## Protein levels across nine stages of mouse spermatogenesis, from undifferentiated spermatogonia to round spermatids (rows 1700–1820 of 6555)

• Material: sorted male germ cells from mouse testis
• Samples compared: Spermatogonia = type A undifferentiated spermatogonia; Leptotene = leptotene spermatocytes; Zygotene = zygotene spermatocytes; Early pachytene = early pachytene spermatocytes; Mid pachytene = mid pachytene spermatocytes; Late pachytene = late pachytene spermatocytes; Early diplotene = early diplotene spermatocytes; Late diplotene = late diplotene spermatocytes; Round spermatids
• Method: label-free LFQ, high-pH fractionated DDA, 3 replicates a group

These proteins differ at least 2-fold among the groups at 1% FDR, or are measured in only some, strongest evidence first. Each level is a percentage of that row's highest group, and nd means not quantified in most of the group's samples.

| gene | protein | Spermatogonia | Leptotene | Zygotene | Early pachytene | Mid pachytene | Late pachytene | Early diplotene | Late diplotene | Round spermatids |
| --- | --- | --- | --- | --- | --- | --- | --- | --- | --- | --- |
| Bcat2 | Branched-chain-amino-acid aminotransferase, mitochondrial | 100 | 21 | 31 | 38 | 13 | 7 | 12 | 12 | 54 |
| Rbm19 | Probable RNA-binding protein 19 | 94 | 100 | 84 | 68 | 49 | 25 | 17 | 11 | 24 |
| Tpm3 | Tropomyosin alpha-3 chain | 100 | 43 | 17 | 7 | 11 | 5 | 5 | 2 | 18 |
| Nipsnap1 | Protein NipSnap homolog 1 | 100 | 27 | 56 | 31 | 6 | 6 | 13 | 17 | 19 |
| Zyg11a | Protein zyg-11 homolog A | 100 | 55 | 51 | 23 | 13 | 5 | 2 | nd | 5 |
| Dkc1 | H/ACA ribonucleoprotein complex subunit DKC1 | 85 | 90 | 100 | 77 | 42 | 30 | 23 | 22 | 25 |
| Htatip2 | Protein HTATIP2 | 15 | 38 | 48 | 36 | 27 | 41 | 53 | 76 | 100 |
| Ggh | Gamma-glutamyl hydrolase | 22 | 13 | 38 | 100 | 61 | 35 | 32 | 26 | 35 |
| Tasor2 | Protein TASOR 2 | 53 | 30 | 42 | 46 | 33 | 21 | 8 | 5 | 100 |
| Cnpy4 | Protein canopy homolog 4 | 29 | 73 | 100 | 62 | 26 | 21 | 18 | 24 | 23 |
| Galnt1 | Polypeptide N-acetylgalactosaminyltransferase 1 | 100 | 1 | 2 | 8 | 1 | <1 | 2 | <1 | 2 |
| Ephx1 | Epoxide hydrolase 1 | 65 | 100 | 66 | 86 | 37 | 9 | 8 | 26 | 34 |
| Cdca3 | Cell division cycle-associated protein 3 | 17 | 20 | 22 | 19 | 59 | 75 | 90 | 100 | 34 |
| Dhps | Deoxyhypusine synthase | 58 | 100 | 46 | 36 | 30 | 18 | 16 | 7 | 18 |
| Oxr1 | Oxidation resistance protein 1 | 26 | 22 | 21 | 25 | 82 | 97 | 100 | 92 | 88 |
| Dhrs7b | Dehydrogenase/reductase SDR family member 7B | 46 | 16 | 33 | 47 | 45 | 65 | 71 | 100 | 93 |
| Parva | Alpha-parvin | 100 | 5 | 4 | 4 | 1 | nd | nd | nd | nd |
| Cttnbp2nl | CTTNBP2 N-terminal-like protein | 100 | <1 | <1 | 4 | nd | nd | nd | nd | 7 |
| Trim28 | Transcription intermediary factor 1-beta | 33 | 23 | 23 | 29 | 69 | 67 | 81 | 100 | 83 |
| Wipf2 | WAS/WASL-interacting protein family member 2 | 73 | 100 | 58 | 38 | 15 | 11 | 11 | 7 | 14 |
| Bckdk | Branched-chain alpha-ketoacid dehydrogenase kinase | 100 | 42 | 16 | 13 | 9 | 3 | 5 | 2 | 4 |
| Scamp3 | Secretory carrier-associated membrane protein 3 | 100 | 43 | 54 | 38 | 19 | 17 | 19 | 18 | 20 |
| Kiaa2013 | Uncharacterized protein KIAA2013 | 17 | 17 | 40 | 64 | 83 | 90 | 79 | 100 | 68 |
| Rps6ka6 | Ribosomal protein S6 kinase alpha-6 | 5 | 45 | 100 | 13 | 4 | 6 | 6 | 3 | 6 |
| Pgm1 | Phosphoglucomutase-1 | 90 | 100 | 55 | 48 | 36 | 31 | 24 | 23 | 28 |
| DSCC1 | Sister chromatid cohesion protein DCC1 | 100 | 39 | 25 | 21 | 10 | 8 | nd | 8 | 9 |
| Vps26b | Vacuolar protein sorting-associated protein 26B | 100 | 59 | 60 | 46 | 28 | 29 | 19 | 14 | 24 |
| Smc3 | Structural maintenance of chromosomes protein 3 | 86 | 80 | 100 | 66 | 37 | 26 | 25 | 26 | 27 |
| Rhpn2 | Rhophilin-2 | 51 | 100 | 18 | 15 | 2 | nd | 21 | 13 | 9 |
| Ppp6r1 | Serine/threonine-protein phosphatase 6 regulatory subunit 1 | 76 | 100 | 63 | 52 | 47 | 31 | 23 | 19 | 43 |
| Znrf2 | E3 ubiquitin-protein ligase ZNRF2 | 12 | 16 | 22 | 47 | 63 | 77 | 100 | 82 | 74 |
| Glyctk | Glycerate kinase | 25 | 13 | 22 | 30 | 48 | 71 | 75 | 100 | 86 |
| Snap47 | Synaptosomal-associated protein 47 | 93 | 68 | 47 | 100 | 31 | 20 | 8 | 5 | 18 |
| Prkar2a | cAMP-dependent protein kinase type II-alpha regulatory subunit | 100 | 4 | 3 | 14 | nd | 8 | 3 | 6 | nd |
| Pdrg1 | p53 and DNA damage-regulated protein 1 | 59 | 100 | 55 | 29 | 22 | 14 | 10 | 8 | 15 |
| Rab3a | Ras-related protein Rab-3A | 100 | 21 | 29 | 21 | 7 | 7 | nd | nd | 8 |
| Fhit | Bis(5'-adenosyl)-triphosphatase | 100 | nd | <1 | <1 | nd | nd | nd | nd | <1 |
| Haus7 | HAUS augmin-like complex subunit 7 | 49 | 75 | 100 | 65 | 33 | 20 | 10 | 5 | 20 |
| Tcf20 | Transcription factor 20 | 19 | 25 | 53 | 75 | 100 | 94 | 82 | 70 | 59 |
| Arhgef10 | Rho guanine nucleotide exchange factor 10 | 5 | nd | nd | 3 | 12 | 49 | 53 | 80 | 100 |
| Rbm46 | Probable RNA-binding protein 46 | 19 | 35 | 29 | 53 | 100 | 94 | 90 | 72 | 43 |
| Sec23b | Protein transport protein Sec23B | 100 | 69 | 69 | 67 | 49 | 25 | 18 | 19 | 26 |
| Pacsin2 | Protein kinase C and casein kinase substrate in neurons protein 2 | 100 | 86 | 61 | 47 | 28 | 23 | 21 | 26 | 28 |
| Hspa12b | Heat shock 70 kDa protein 12B | 100 | nd | <1 | 1 | 3 | nd | nd | nd | nd |
| Ccnb1ip1 | E3 ubiquitin-protein ligase CCNB1IP1 | 4 | 7 | 10 | 19 | 59 | 100 | 74 | 44 | 29 |
| Prep | Prolyl endopeptidase | 76 | 100 | 74 | 57 | 35 | 27 | 25 | 21 | 32 |
| Prkd3 | Serine/threonine-protein kinase D3 | 50 | 61 | 100 | 46 | 7 | nd | nd | nd | 9 |
| Ripk3 | Receptor-interacting serine/threonine-protein kinase 3 | 100 | 21 | 20 | 11 | 17 | 4 | nd | nd | nd |
| Uba3 | NEDD8-activating enzyme E1 catalytic subunit | 21 | 28 | 30 | 32 | 81 | 98 | 97 | 88 | 100 |
| Bard1 | BRCA1-associated RING domain protein 1 | 69 | 100 | 44 | 38 | 26 | 31 | 10 | 4 | 16 |
| Stard4 | StAR-related lipid transfer protein 4 | 14 | 100 | 12 | 7 | 4 | 5 | 17 | 25 | 6 |
| Acsl1 | Long-chain-fatty-acid--CoA ligase 1 | 55 | 86 | 100 | 70 | 38 | 27 | 22 | 25 | 29 |
| Hnrnpll | Heterogeneous nuclear ribonucleoprotein L-like | 21 | 27 | 22 | 28 | 66 | 78 | 79 | 92 | 100 |
| Psme4 | Proteasome activator complex subunit 4 | 22 | 39 | 40 | 43 | 56 | 69 | 85 | 75 | 100 |
| Asl | Argininosuccinate lyase | 100 | 46 | 32 | 30 | 22 | 23 | 26 | 19 | 27 |
| Tarbp2 | RISC-loading complex subunit TARBP2 | 29 | 30 | 30 | 24 | 48 | 66 | 74 | 100 | 96 |
| Ppp1r11 | E3 ubiquitin-protein ligase PPP1R11 | nd | 15 | 16 | 24 | 22 | 82 | 100 | 92 | 91 |
| Glo1 | Lactoylglutathione lyase | 100 | 95 | 71 | 50 | 26 | 27 | 17 | 25 | 31 |
| Ergic2 | Endoplasmic reticulum-Golgi intermediate compartment protein 2 | 15 | 39 | 75 | 63 | 35 | 36 | 50 | 91 | 100 |
| Cenpc | Centromere protein C | 19 | 29 | 62 | 75 | 64 | 100 | 89 | 88 | 43 |
| Camk2d | Calcium/calmodulin-dependent protein kinase type II subunit delta | 100 | 12 | 6 | 7 | 6 | 4 | 3 | nd | nd |
| Ptpn12 | Tyrosine-protein phosphatase non-receptor type 12 | 100 | 95 | 90 | 62 | 29 | 26 | 18 | 14 | 27 |
| Mpdz | Multiple PDZ domain protein | 100 | 91 | 81 | 95 | 18 | 3 | 13 | 13 | 5 |
| Pigs | GPI-anchor transamidase component PIGS | 21 | 49 | 100 | 99 | 63 | 56 | 58 | 59 | 50 |
| Phf8 | Histone lysine demethylase PHF8 | 20 | 100 | 32 | 5 | nd | nd | nd | nd | 3 |
| Got1 | Aspartate aminotransferase, cytoplasmic | 100 | 28 | 21 | 20 | 18 | 18 | 21 | 17 | 39 |
| Bpnt1 | 3'(2'),5'-bisphosphate nucleotidase 1 | 23 | 22 | 22 | 28 | 78 | 87 | 91 | 89 | 100 |
| Gnai2 | Guanine nucleotide-binding protein G(i) subunit alpha-2 | 100 | 82 | 64 | 71 | 65 | 30 | 12 | 10 | 21 |
| Sass6 | Spindle assembly abnormal protein 6 homolog | 9 | 26 | 39 | 36 | 52 | 50 | 70 | 100 | 43 |
| Ccdc73 | Coiled-coil domain-containing protein 73 | 14 | 20 | 98 | 81 | 100 | 81 | 55 | 48 | 49 |
| Mcpt2 | Mast cell protease 2 | 100 | nd | nd | nd | 1 | nd | nd | nd | nd |
| Gpi | Glucose-6-phosphate isomerase | 85 | 100 | 62 | 44 | 28 | 21 | 16 | 18 | 23 |
| Pus1 | Pseudouridylate synthase 1 homolog | 100 | 63 | 37 | 35 | 38 | 27 | 24 | 14 | 18 |
| Dennd6a | Protein DENND6A | 100 | 53 | 34 | 57 | 22 | 22 | 10 | 12 | 8 |
| Itpr1 | Inositol 1,4,5-trisphosphate-gated calcium channel ITPR1 | 100 | 32 | 38 | 45 | 5 | <1 | 14 | 16 | 2 |
| Nek2 | Serine/threonine-protein kinase Nek2 | 3 | nd | 3 | 8 | 28 | 42 | 49 | 100 | 21 |
| Fundc2 | FUN14 domain-containing protein 2 | 100 | 29 | 25 | 10 | 3 | nd | nd | nd | 2 |
| Fabp3 | Fatty acid-binding protein, heart | 75 | 100 | 47 | 47 | 24 | 14 | 12 | 13 | 42 |
| Ubr1 | E3 ubiquitin-protein ligase UBR1 | 10 | nd | nd | 15 | 58 | 75 | 69 | 100 | 92 |
| Nadk2 | NAD kinase 2, mitochondrial | 100 | 31 | 33 | 35 | 18 | 17 | 17 | 14 | 21 |
| RO60 | RNA-binding protein Ro60 | 83 | 100 | 41 | 21 | 4 | 28 | 17 | 10 | 10 |
| Ehd1 | EH domain-containing protein 1 | 78 | 57 | 40 | 36 | 22 | 28 | 34 | 51 | 100 |
| Bdh1 | D-beta-hydroxybutyrate dehydrogenase, mitochondrial | 73 | 13 | 23 | 28 | 55 | 79 | 58 | 100 | 71 |
| Armc8 | Armadillo repeat-containing protein 8 | 22 | 22 | 31 | 45 | 83 | 96 | 100 | 90 | 78 |
| Hnrnpf | Heterogeneous nuclear ribonucleoprotein F | 60 | 27 | 21 | 21 | 45 | 64 | 71 | 100 | 79 |
| Slc12a9 | Solute carrier family 12 member 9 | 100 | 35 | 59 | 39 | 16 | 6 | 5 | nd | 5 |
| Brd8 | Bromodomain-containing protein 8 | 19 | 19 | 32 | 50 | 81 | 94 | 80 | 100 | 68 |
| Kif20a | Kinesin-like protein KIF20A | 100 | 61 | 18 | 75 | 85 | 75 | 62 | 96 | 38 |
| Tnrc6c | Trinucleotide repeat-containing gene 6C protein | 40 | 20 | 20 | 30 | 66 | 81 | 100 | 65 | 50 |
| Homer1 | Homer protein homolog 1 | 63 | 100 | 67 | 43 | 19 | 8 | nd | nd | 8 |
| Rac2 | Ras-related C3 botulinum toxin substrate 2 | 100 | nd | 2 | 4 | nd | nd | nd | nd | nd |
| Setdb2 | Histone-lysine N-methyltransferase SETDB2 | 39 | 100 | 45 | 25 | 3 | 6 | 10 | 19 | 20 |
| Nt5dc1 | 5'-nucleotidase domain-containing protein 1 | 32 | 34 | 22 | 27 | 73 | 100 | 88 | 80 | 85 |
| Jpt2 | Jupiter microtubule associated homolog 2 | 100 | 58 | 39 | 32 | 28 | 41 | 17 | 16 | 34 |
| Imp3 | U3 small nucleolar ribonucleoprotein protein IMP3 | 100 | 62 | 42 | 58 | 36 | 29 | 23 | 13 | 11 |
| Ebna1bp2 | Probable rRNA-processing protein EBP2 | 100 | 87 | 82 | 57 | 38 | 36 | 14 | 12 | 26 |
| Bbs7 | BBSome complex member BBS7 | 5 | 20 | 29 | 38 | 80 | 99 | 97 | 100 | 95 |
| Rbp1 | Retinol-binding protein 1 | 100 | 85 | 51 | 46 | 9 | 2 | 7 | 3 | 9 |
| Pomgnt1 | Protein O-linked-mannose beta-1,2-N-acetylglucosaminyltransferase 1 | 3 | 6 | 7 | 19 | 40 | 31 | 40 | 61 | 100 |
| Cog5 | Conserved oligomeric Golgi complex subunit 5 | 22 | 30 | 26 | 33 | 75 | 90 | 94 | 100 | 92 |
| Foxj3 | Forkhead box protein J3 | 93 | 100 | 46 | 27 | 17 | nd | nd | nd | 6 |
| Synj2bp | Synaptojanin-2-binding protein | 14 | 40 | 84 | 74 | 34 | 69 | 87 | 100 | 93 |
| Wdr45b | WD repeat domain phosphoinositide-interacting protein 3 | 95 | 100 | 70 | 58 | 32 | 25 | 19 | 16 | 24 |
| Tsc22d4 | TSC22 domain family protein 4 | 100 | 75 | 72 | 42 | 10 | 9 | 9 | 5 | 8 |
| Gga3 | ADP-ribosylation factor-binding protein GGA3 | 60 | 100 | 53 | 29 | 14 | 14 | 11 | 11 | 18 |
| Ccdc178 | Coiled-coil domain-containing protein 178 | nd | 30 | 13 | 14 | 6 | 10 | 100 | 20 | 10 |
| Cfap410 | Cilia- and flagella-associated protein 410 | 11 | 28 | 33 | 47 | 74 | 100 | 85 | 80 | 80 |
| Rbm27 | RNA-binding protein 27 | 22 | 62 | 64 | 51 | 64 | 78 | 82 | 84 | 100 |
| Gltp | Glycolipid transfer protein | 100 | 59 | 62 | 40 | 18 | 20 | 10 | 12 | 16 |
| Yif1a | Protein YIF1A | 16 | 23 | 21 | 24 | 26 | 58 | 67 | 60 | 100 |
| Lamtor1 | Ragulator complex protein LAMTOR1 | 40 | 100 | 90 | 61 | 20 | 21 | 26 | 20 | 24 |
| Fcho2 | F-BAR domain only protein 2 | 40 | 81 | 100 | 92 | 59 | 30 | 5 | 15 | 14 |
| Topaz1 | Protein TOPAZ1 | 18 | 4 | 30 | 88 | 83 | 100 | 84 | 79 | 39 |
| Shc1 | SHC-transforming protein 1 | 100 | 48 | 20 | 29 | 27 | 17 | 10 | 7 | 6 |
| Smc1b | Structural maintenance of chromosomes protein 1B | 36 | 53 | 100 | 67 | 39 | 26 | 23 | 24 | 26 |
| Agbl5 | Cytosolic carboxypeptidase-like protein 5 | 2 | nd | 2 | 9 | 19 | 49 | 68 | 100 | 77 |
| Snx19 | Sorting nexin-19 | 7 | 8 | 22 | 34 | 48 | 57 | 81 | 100 | 64 |
| Actrt2 | Actin-related protein T2 | nd | 11 | 1 | nd | nd | 2 | nd | nd | 100 |
| Lgals8 | Galectin-8 | 1 | 1 | 4 | 3 | 6 | 15 | 19 | 39 | 100 |
| Atrip | ATR-interacting protein | 19 | 31 | 58 | 63 | 83 | 100 | 91 | 69 | 65 |
| Tekt5 | Tektin-5 | 1 | 3 | 2 | 6 | 3 | 1 | 2 | <1 | 100 |